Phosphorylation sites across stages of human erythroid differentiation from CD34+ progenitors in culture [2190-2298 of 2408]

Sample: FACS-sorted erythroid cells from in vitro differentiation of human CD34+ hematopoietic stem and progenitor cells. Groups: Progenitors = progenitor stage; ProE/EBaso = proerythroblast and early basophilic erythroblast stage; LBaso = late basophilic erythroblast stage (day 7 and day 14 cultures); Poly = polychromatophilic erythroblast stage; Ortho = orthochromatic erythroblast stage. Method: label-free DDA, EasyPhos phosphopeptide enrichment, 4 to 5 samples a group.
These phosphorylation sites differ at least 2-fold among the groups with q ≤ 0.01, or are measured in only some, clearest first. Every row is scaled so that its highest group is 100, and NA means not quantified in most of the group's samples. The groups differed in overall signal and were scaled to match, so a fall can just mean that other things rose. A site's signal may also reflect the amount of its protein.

FOXK2 S369 (Forkhead box protein K2) [Q01167]: Progenitors = 77, ProE/EBaso = 100, LBaso = 80, Poly = 43, Ortho = NA; FOXK2 S373 (Forkhead box protein K2) [Q01167]: Progenitors = 83, ProE/EBaso = 100, LBaso = 74, Poly = 44, Ortho = NA; NEDD1 S516 (Protein NEDD1) [Q8NHV4]: Progenitors = 48, ProE/EBaso = 70, LBaso = 76, Poly = 100, Ortho = 86; SURF2 T195 (Surfeit locus protein 2) [Q15527]: Progenitors = 100, ProE/EBaso = 86, LBaso = 87, Poly = 58, Ortho = 49; SLC30A1 S468 (Proton-coupled zinc antiporter SLC30A1) [Q9Y6M5]: Progenitors = NA, ProE/EBaso = NA, LBaso = 37, Poly = NA, Ortho = 100; FIP1L1 S500 (Pre-mRNA 3'-end-processing factor FIP1) [Q6UN15]: Progenitors = 97, ProE/EBaso = 100, LBaso = 76, Poly = 73, Ortho = 44; RANBP2 S1509 (E3 SUMO-protein ligase RanBP2) [P49792]: Progenitors = 100, ProE/EBaso = 72, LBaso = 76, Poly = 42, Ortho = 44; NCOA7 S208 (Nuclear receptor coactivator 7) [Q8NI08]: Progenitors = 100, ProE/EBaso = 57, LBaso = 44, Poly = 53, Ortho = 79; ZNF768 S83 (Zinc finger protein 768) [Q9H5H4]: Progenitors = 100, ProE/EBaso = 59, LBaso = 51, Poly = 48, Ortho = 46; STIM1 S512 (Stromal interaction molecule 1) [Q13586]: Progenitors = 100, ProE/EBaso = 44, LBaso = 47, Poly = 48, Ortho = 68; CAVIN2 S25 (Caveolae-associated protein 2) [O95810]: Progenitors = 100, ProE/EBaso = 42, LBaso = NA, Poly = NA, Ortho = NA; RALBP1 S463 (RalA-binding protein 1) [Q15311]: Progenitors = 100, ProE/EBaso = 43, LBaso = 47, Poly = 48, Ortho = 66; CDAN1 T75 (Codanin-1) [Q8IWY9]: Progenitors = 35, ProE/EBaso = 63, LBaso = 100, Poly = 88, Ortho = NA; STUB1 S25 (E3 ubiquitin-protein ligase CHIP) [Q9UNE7]: Progenitors = 49, ProE/EBaso = NA, LBaso = 100, Poly = NA, Ortho = NA; DIS3L2 S31 (DIS3-like exonuclease 2) [Q8IYB7]: Progenitors = 44, ProE/EBaso = 67, LBaso = 100, Poly = 93, Ortho = NA; ZC3H11A T321 (Zinc finger CCCH domain-containing protein 11A) [O75152]: Progenitors = 48, ProE/EBaso = 58, LBaso = 83, Poly = 100, Ortho = NA; PUM2 S82 (Pumilio homolog 2) [Q8TB72]: Progenitors = 78, ProE/EBaso = 55, LBaso = 42, Poly = 61, Ortho = 100; CNTLN S12 (Centlein) [Q9NXG0]: Progenitors = 55, ProE/EBaso = 85, LBaso = 100, Poly = NA, Ortho = 43.
HIRA S661 (Protein HIRA) [P54198]: Progenitors = 45, ProE/EBaso = 42, LBaso = 50, Poly = 65, Ortho = 100; IRS2 S560 (Insulin receptor substrate 2) [Q9Y4H2]: Progenitors = 47, ProE/EBaso = 60, LBaso = 54, Poly = 47, Ortho = 100; TBC1D2B S957 (TBC1 domain family member 2B) [Q9UPU7]: Progenitors = 100, ProE/EBaso = 60, LBaso = 69, Poly = 54, Ortho = 43; SLC39A3 S131 (Zinc transporter ZIP3) [Q9BRY0]: Progenitors = 78, ProE/EBaso = 100, LBaso = 81, Poly = 37, Ortho = NA; FAXDC2 S328 (Fatty acid hydroxylase domain-containing protein 2) [Q96IV6]: Progenitors = NA, ProE/EBaso = NA, LBaso = 46, Poly = 100, Ortho = NA; THRAP3 S575 (Thyroid hormone receptor-associated protein 3) [Q9Y2W1]: Progenitors = 100, ProE/EBaso = 57, LBaso = 48, Poly = 43, Ortho = 69; NCOR1 S1196 (Nuclear receptor corepressor 1) [O75376]: Progenitors = 92, ProE/EBaso = 100, LBaso = 92, Poly = 95, Ortho = 43; TRAM1 S365 (Translocating chain-associated membrane protein 1) [Q15629]: Progenitors = NA, ProE/EBaso = 44, LBaso = 47, Poly = 53, Ortho = 100; DCLRE1A S590 (DNA cross-link repair 1A protein) [Q6PJP8]: Progenitors = 42, ProE/EBaso = 51, LBaso = 80, Poly = 100, Ortho = NA; PAN3 T350 and/or S354 (PAN2-PAN3 deadenylation complex subunit PAN3) [Q58A45]: Progenitors = 94, ProE/EBaso = 100, LBaso = 77, Poly = 56, Ortho = 45; ZFYVE26 S619 (Zinc finger FYVE domain-containing protein 26) [Q68DK2]: Progenitors = 53, ProE/EBaso = 36, LBaso = 100, Poly = 93, Ortho = NA; ZC3H13 S372 (Zinc finger CCCH domain-containing protein 13) [Q5T200]: Progenitors = 91, ProE/EBaso = 100, LBaso = 85, Poly = 73, Ortho = 49; BAD S118 (Bcl2-associated agonist of cell death) [Q92934]: Progenitors = 48, ProE/EBaso = 96, LBaso = 100, Poly = 57, Ortho = 50; MYO18A S1639 (Unconventional myosin-XVIIIa) [A0A0D9SFK2]: Progenitors = NA, ProE/EBaso = 43, LBaso = 45, Poly = 67, Ortho = 100; USP48 S888 (Ubiquitin carboxyl-terminal hydrolase 48) [Q86UV5]: Progenitors = 100, ProE/EBaso = 84, LBaso = 82, Poly = 76, Ortho = 45; DOCK11 S1240 (Dedicator of cytokinesis protein 11) [Q5JSL3]: Progenitors = 100, ProE/EBaso = 45, LBaso = NA, Poly = NA, Ortho = NA; TP53BP1 S398 (TP53-binding protein 1) [Q12888]: Progenitors = 100, ProE/EBaso = 77, LBaso = 64, Poly = 37, Ortho = NA; PJA2 S253 (E3 ubiquitin-protein ligase Praja-2) [O43164]: Progenitors = 100, ProE/EBaso = 83, LBaso = 76, Poly = 56, Ortho = 44.
SPECC1 S863 (Cytospin-B) [Q5M775]: Progenitors = 47, ProE/EBaso = 54, LBaso = 96, Poly = 100, Ortho = NA; CASC3 S117 (Protein CASC3) [O15234]: Progenitors = 73, ProE/EBaso = 59, LBaso = 46, Poly = 44, Ortho = 100; KRI1 S136 (Protein KRI1 homolog) [Q8N9T8]: Progenitors = 100, ProE/EBaso = 89, LBaso = 88, Poly = 56, Ortho = 44; FBXO38 S740 (F-box only protein 38) [Q6PIJ6]: Progenitors = 47, ProE/EBaso = 56, LBaso = 45, Poly = 63, Ortho = 100; PPP1R12B S687 (Protein phosphatase 1 regulatory subunit 12B) [O60237]: Progenitors = 49, ProE/EBaso = 74, LBaso = 100, Poly = 85, Ortho = NA; SELPLG T406 (P-selectin glycoprotein ligand 1) [Q14242]: Progenitors = 100, ProE/EBaso = 56, LBaso = 27, Poly = NA, Ortho = NA; EDC4 S486 (Enhancer of mRNA-decapping protein 4) [Q6P2E9]: Progenitors = 100, ProE/EBaso = 83, LBaso = 91, Poly = 44, Ortho = NA; AKAP1 S445 (A-kinase anchor protein 1, mitochondrial) [Q92667]: Progenitors = 90, ProE/EBaso = 100, LBaso = 89, Poly = 47, Ortho = NA; TJP2 S266 (Tight junction protein 2) [Q9UDY2]: Progenitors = 43, ProE/EBaso = 76, LBaso = 100, Poly = 73, Ortho = NA; GOLGA4 S27 (Golgin subfamily A member 4) [Q13439]: Progenitors = NA, ProE/EBaso = 29, LBaso = 29, Poly = 50, Ortho = 100; JPT1 S80 (Jupiter microtubule associated homolog 1) [Q9UK76]: Progenitors = 91, ProE/EBaso = 100, LBaso = 99, Poly = 72, Ortho = 47; ZNF691 S39 (Zinc finger protein 691) [Q5VV52]: Progenitors = 100, ProE/EBaso = 51, LBaso = 44, Poly = NA, Ortho = NA; AKT1S1 S88 (Proline-rich AKT1 substrate 1) [Q96B36]: Progenitors = 44, ProE/EBaso = 58, LBaso = 53, Poly = 59, Ortho = 100; SAMHD1 T592 (Deoxynucleoside triphosphate triphosphohydrolase SAMHD1) [Q9Y3Z3]: Progenitors = 100, ProE/EBaso = 81, LBaso = 47, Poly = NA, Ortho = NA; NUP153 S334 (Nuclear pore complex protein Nup153) [P49790]: Progenitors = 50, ProE/EBaso = 46, LBaso = 55, Poly = 62, Ortho = 100; GORASP2 S451 (Golgi reassembly-stacking protein 2) [Q9H8Y8]: Progenitors = 100, ProE/EBaso = 82, LBaso = 49, Poly = 48, Ortho = 44; LCA5 S501 and/or S505 (Lebercilin) [Q86VQ0]: Progenitors = 45, ProE/EBaso = 100, LBaso = 73, Poly = 54, Ortho = NA; ATP7A S1466 (Copper-transporting ATPase 1) [Q04656]: Progenitors = 47, ProE/EBaso = 77, LBaso = 66, Poly = 99, Ortho = 100.
NSD2 T544 (Histone-lysine N-methyltransferase NSD2) [O96028]: Progenitors = 46, ProE/EBaso = 59, LBaso = 100, Poly = 100, Ortho = NA; CREBBP S121 (CREB-binding protein) [Q92793]: Progenitors = 49, ProE/EBaso = 51, LBaso = 60, Poly = 72, Ortho = 100; TCEA1 S100 (Transcription elongation factor A protein 1) [P23193]: Progenitors = 49, ProE/EBaso = 56, LBaso = 58, Poly = 73, Ortho = 100; SP100 S362 (Nuclear autoantigen Sp-100) [P23497]: Progenitors = 50, ProE/EBaso = 49, LBaso = 48, Poly = 64, Ortho = 100; DDX20 S703 (Probable ATP-dependent RNA helicase DDX20) [Q9UHI6]: Progenitors = 97, ProE/EBaso = 100, LBaso = 72, Poly = 58, Ortho = 49; SUGP1 S409 (SURP and G-patch domain-containing protein 1) [Q8IWZ8]: Progenitors = 54, ProE/EBaso = 47, LBaso = 51, Poly = 51, Ortho = 100; CHAF1A S123 (Chromatin assembly factor 1 subunit A) [Q13111]: Progenitors = 99, ProE/EBaso = 100, LBaso = 90, Poly = 63, Ortho = 46; KSR1 S406 (Kinase suppressor of Ras 1) [Q8IVT5]: Progenitors = 100, ProE/EBaso = 55, LBaso = 53, Poly = 47, Ortho = 47; PRRC2B S226 (Protein PRRC2B) [Q5JSZ5]: Progenitors = 100, ProE/EBaso = 90, LBaso = 65, Poly = 46, Ortho = NA; BAG4 S179 (BAG family molecular chaperone regulator 4) [O95429]: Progenitors = 100, ProE/EBaso = 93, LBaso = 80, Poly = 59, Ortho = 50; CDAN1 T71 (Codanin-1) [Q8IWY9]: Progenitors = 35, ProE/EBaso = 66, LBaso = 100, Poly = 79, Ortho = NA; CDK12 S332 (Cyclin-dependent kinase 12) [Q9NYV4]: Progenitors = 86, ProE/EBaso = 100, LBaso = 83, Poly = 60, Ortho = 49; DMTN S29 (Dematin) [Q08495]: Progenitors = NA, ProE/EBaso = NA, LBaso = 20, Poly = 46, Ortho = 100; CLCC1 S509 (Chloride channel CLIC-like protein 1) [Q96S66]: Progenitors = 88, ProE/EBaso = 100, LBaso = 83, Poly = 60, Ortho = 49; FDXR S317 (NADPH:adrenodoxin oxidoreductase, mitochondrial) [P22570]: Progenitors = 47, ProE/EBaso = 86, LBaso = 82, Poly = 67, Ortho = 100; HDGFL2 S366 (Hepatoma-derived growth factor-related protein 2) [Q7Z4V5]: Progenitors = NA, ProE/EBaso = 29, LBaso = 35, Poly = 37, Ortho = 100; RPS6KA3 S715 (Ribosomal protein S6 kinase alpha-3) [P51812]: Progenitors = 100, ProE/EBaso = 57, LBaso = 50, Poly = 55, Ortho = 57; ZFP91 S103 (E3 ubiquitin-protein ligase ZFP91) [Q96JP5]: Progenitors = 47, ProE/EBaso = 47, LBaso = 60, Poly = 70, Ortho = 100.
PI4K2A S461 (Phosphatidylinositol 4-kinase type 2-alpha) [Q9BTU6]: Progenitors = NA, ProE/EBaso = 53, LBaso = 47, Poly = 63, Ortho = 100; IRF2BP2 S240 (Interferon regulatory factor 2-binding protein 2) [Q7Z5L9]: Progenitors = 100, ProE/EBaso = 85, LBaso = 40, Poly = NA, Ortho = NA; FAM53C S234 (Protein FAM53C) [Q9NYF3]: Progenitors = 60, ProE/EBaso = 70, LBaso = 49, Poly = 46, Ortho = 100; RBM33 S973 (RNA-binding protein 33) [Q96EV2]: Progenitors = 100, ProE/EBaso = 70, LBaso = 50, Poly = 59, Ortho = 83; TAF9B S153 (Transcription initiation factor TFIID subunit 9B) [Q9HBM6]: Progenitors = 34, ProE/EBaso = 38, LBaso = 40, Poly = NA, Ortho = 100; KAT7 S102 (Histone acetyltransferase KAT7) [O95251]: Progenitors = 70, ProE/EBaso = 46, LBaso = 60, Poly = 65, Ortho = 100; DHX57 S127 (Putative ATP-dependent RNA helicase DHX57) [Q6P158]: Progenitors = 100, ProE/EBaso = 89, LBaso = 78, Poly = 68, Ortho = 47; ARID1A S382 (AT-rich interactive domain-containing protein 1A) [O14497]: Progenitors = 100, ProE/EBaso = 58, LBaso = 57, Poly = 56, Ortho = 46; EIF2S2 S2 (Eukaryotic translation initiation factor 2 subunit 2) [P20042]: Progenitors = 58, ProE/EBaso = 48, LBaso = 48, Poly = 64, Ortho = 100; PKP4 S447 (Plakophilin-4) [Q99569]: Progenitors = NA, ProE/EBaso = 77, LBaso = 48, Poly = 100, Ortho = 90; HNRNPA2B1 S225 (Heterogeneous nuclear ribonucleoproteins A2/B1) [P22626]: Progenitors = 61, ProE/EBaso = 58, LBaso = 49, Poly = 52, Ortho = 100; CAD S1859 (Multifunctional protein CAD) [P27708]: Progenitors = 100, ProE/EBaso = 72, LBaso = 60, Poly = 48, Ortho = 53; STRIP1 S59 (Striatin-interacting protein 1) [Q5VSL9]: Progenitors = 100, ProE/EBaso = 44, LBaso = NA, Poly = NA, Ortho = 38; EML4 T897 (Echinoderm microtubule-associated protein-like 4) [Q9HC35]: Progenitors = 100, ProE/EBaso = 92, LBaso = NA, Poly = 47, Ortho = NA; APOE S147 (Apolipoprotein E) [P02649]: Progenitors = NA, ProE/EBaso = NA, LBaso = NA, Poly = 48, Ortho = 100; AHCTF1 S1142 (Protein ELYS) [Q8WYP5]: Progenitors = 100, ProE/EBaso = 81, LBaso = 72, Poly = 48, Ortho = 50; ARNT S77 (Aryl hydrocarbon receptor nuclear translocator) [P27540]: Progenitors = 100, ProE/EBaso = 80, LBaso = 78, Poly = 48, Ortho = NA; INCENP T219 (Inner centromere protein) [Q9NQS7]: Progenitors = NA, ProE/EBaso = NA, LBaso = 41, Poly = 100, Ortho = NA.
HAUS6 T584 (HAUS augmin-like complex subunit 6) [Q7Z4H7]: Progenitors = 53, ProE/EBaso = 49, LBaso = 82, Poly = 95, Ortho = 100; SNX22 S19 (Sorting nexin-22) [Q96L94]: Progenitors = NA, ProE/EBaso = NA, LBaso = 36, Poly = 100, Ortho = 48; MBP S136 (Myelin basic protein) [P02686]: Progenitors = NA, ProE/EBaso = 30, LBaso = NA, Poly = NA, Ortho = 100; ZNF106 T1372 (Zinc finger protein 106) [Q9H2Y7]: Progenitors = 100, ProE/EBaso = 99, LBaso = 68, Poly = 37, Ortho = NA; MAGOH/MAGOHB S106 (Protein mago nashi homolog) [P61326]: Progenitors = 49, ProE/EBaso = 58, LBaso = 67, Poly = 63, Ortho = 100; SYNJ1 S1385 (Synaptojanin-1) [O43426]: Progenitors = 49, ProE/EBaso = NA, LBaso = NA, Poly = NA, Ortho = 100; RANBP2/RGPD3/RGPD1/… T2450 (E3 SUMO-protein ligase RanBP2) [P49792]: Progenitors = 56, ProE/EBaso = 61, LBaso = 54, Poly = 49, Ortho = 100; ANKRD17 S2401 (Ankyrin repeat domain-containing protein 17) [O75179]: Progenitors = 100, ProE/EBaso = 92, LBaso = 80, Poly = 49, Ortho = 64; ARK2N S34 (Protein ARK2N) [Q96B23]: Progenitors = 48, ProE/EBaso = 70, LBaso = 72, Poly = 86, Ortho = 100; ARHGAP23 S586 (Rho GTPase-activating protein 23) [Q9P227]: Progenitors = NA, ProE/EBaso = 21, LBaso = 51, Poly = 100, Ortho = 77; DOCK11 S1237 (Dedicator of cytokinesis protein 11) [Q5JSL3]: Progenitors = 100, ProE/EBaso = 49, LBaso = NA, Poly = NA, Ortho = NA; RPS6KA4 S745 (Ribosomal protein S6 kinase alpha-4) [O75676]: Progenitors = 99, ProE/EBaso = 100, LBaso = 94, Poly = 81, Ortho = 49; TNIP2 S186 (TNFAIP3-interacting protein 2) [Q8NFZ5]: Progenitors = 100, ProE/EBaso = 84, LBaso = 49, Poly = 52, Ortho = NA; PAK1 S223 (Serine/threonine-protein kinase PAK 1) [Q13153]: Progenitors = NA, ProE/EBaso = NA, LBaso = 41, Poly = 46, Ortho = 100; ATG16L1 S287 (Autophagy-related protein 16-1) [Q676U5]: Progenitors = 96, ProE/EBaso = 66, LBaso = 50, Poly = 54, Ortho = 100; NCOR1 S2335 (Nuclear receptor corepressor 1) [O75376]: Progenitors = 100, ProE/EBaso = NA, LBaso = 84, Poly = 61, Ortho = 33; DNAJB2 S311 (DnaJ homolog subfamily B member 2) [P25686]: Progenitors = NA, ProE/EBaso = NA, LBaso = NA, Poly = 38, Ortho = 100; ECE1 S36 (Endothelin-converting enzyme 1) [P42892]: Progenitors = 58, ProE/EBaso = 100, LBaso = 51, Poly = 40, Ortho = NA.
CTNND1 Y865 (Catenin delta-1) [O60716]: Progenitors = 42, ProE/EBaso = 100, LBaso = NA, Poly = NA, Ortho = NA.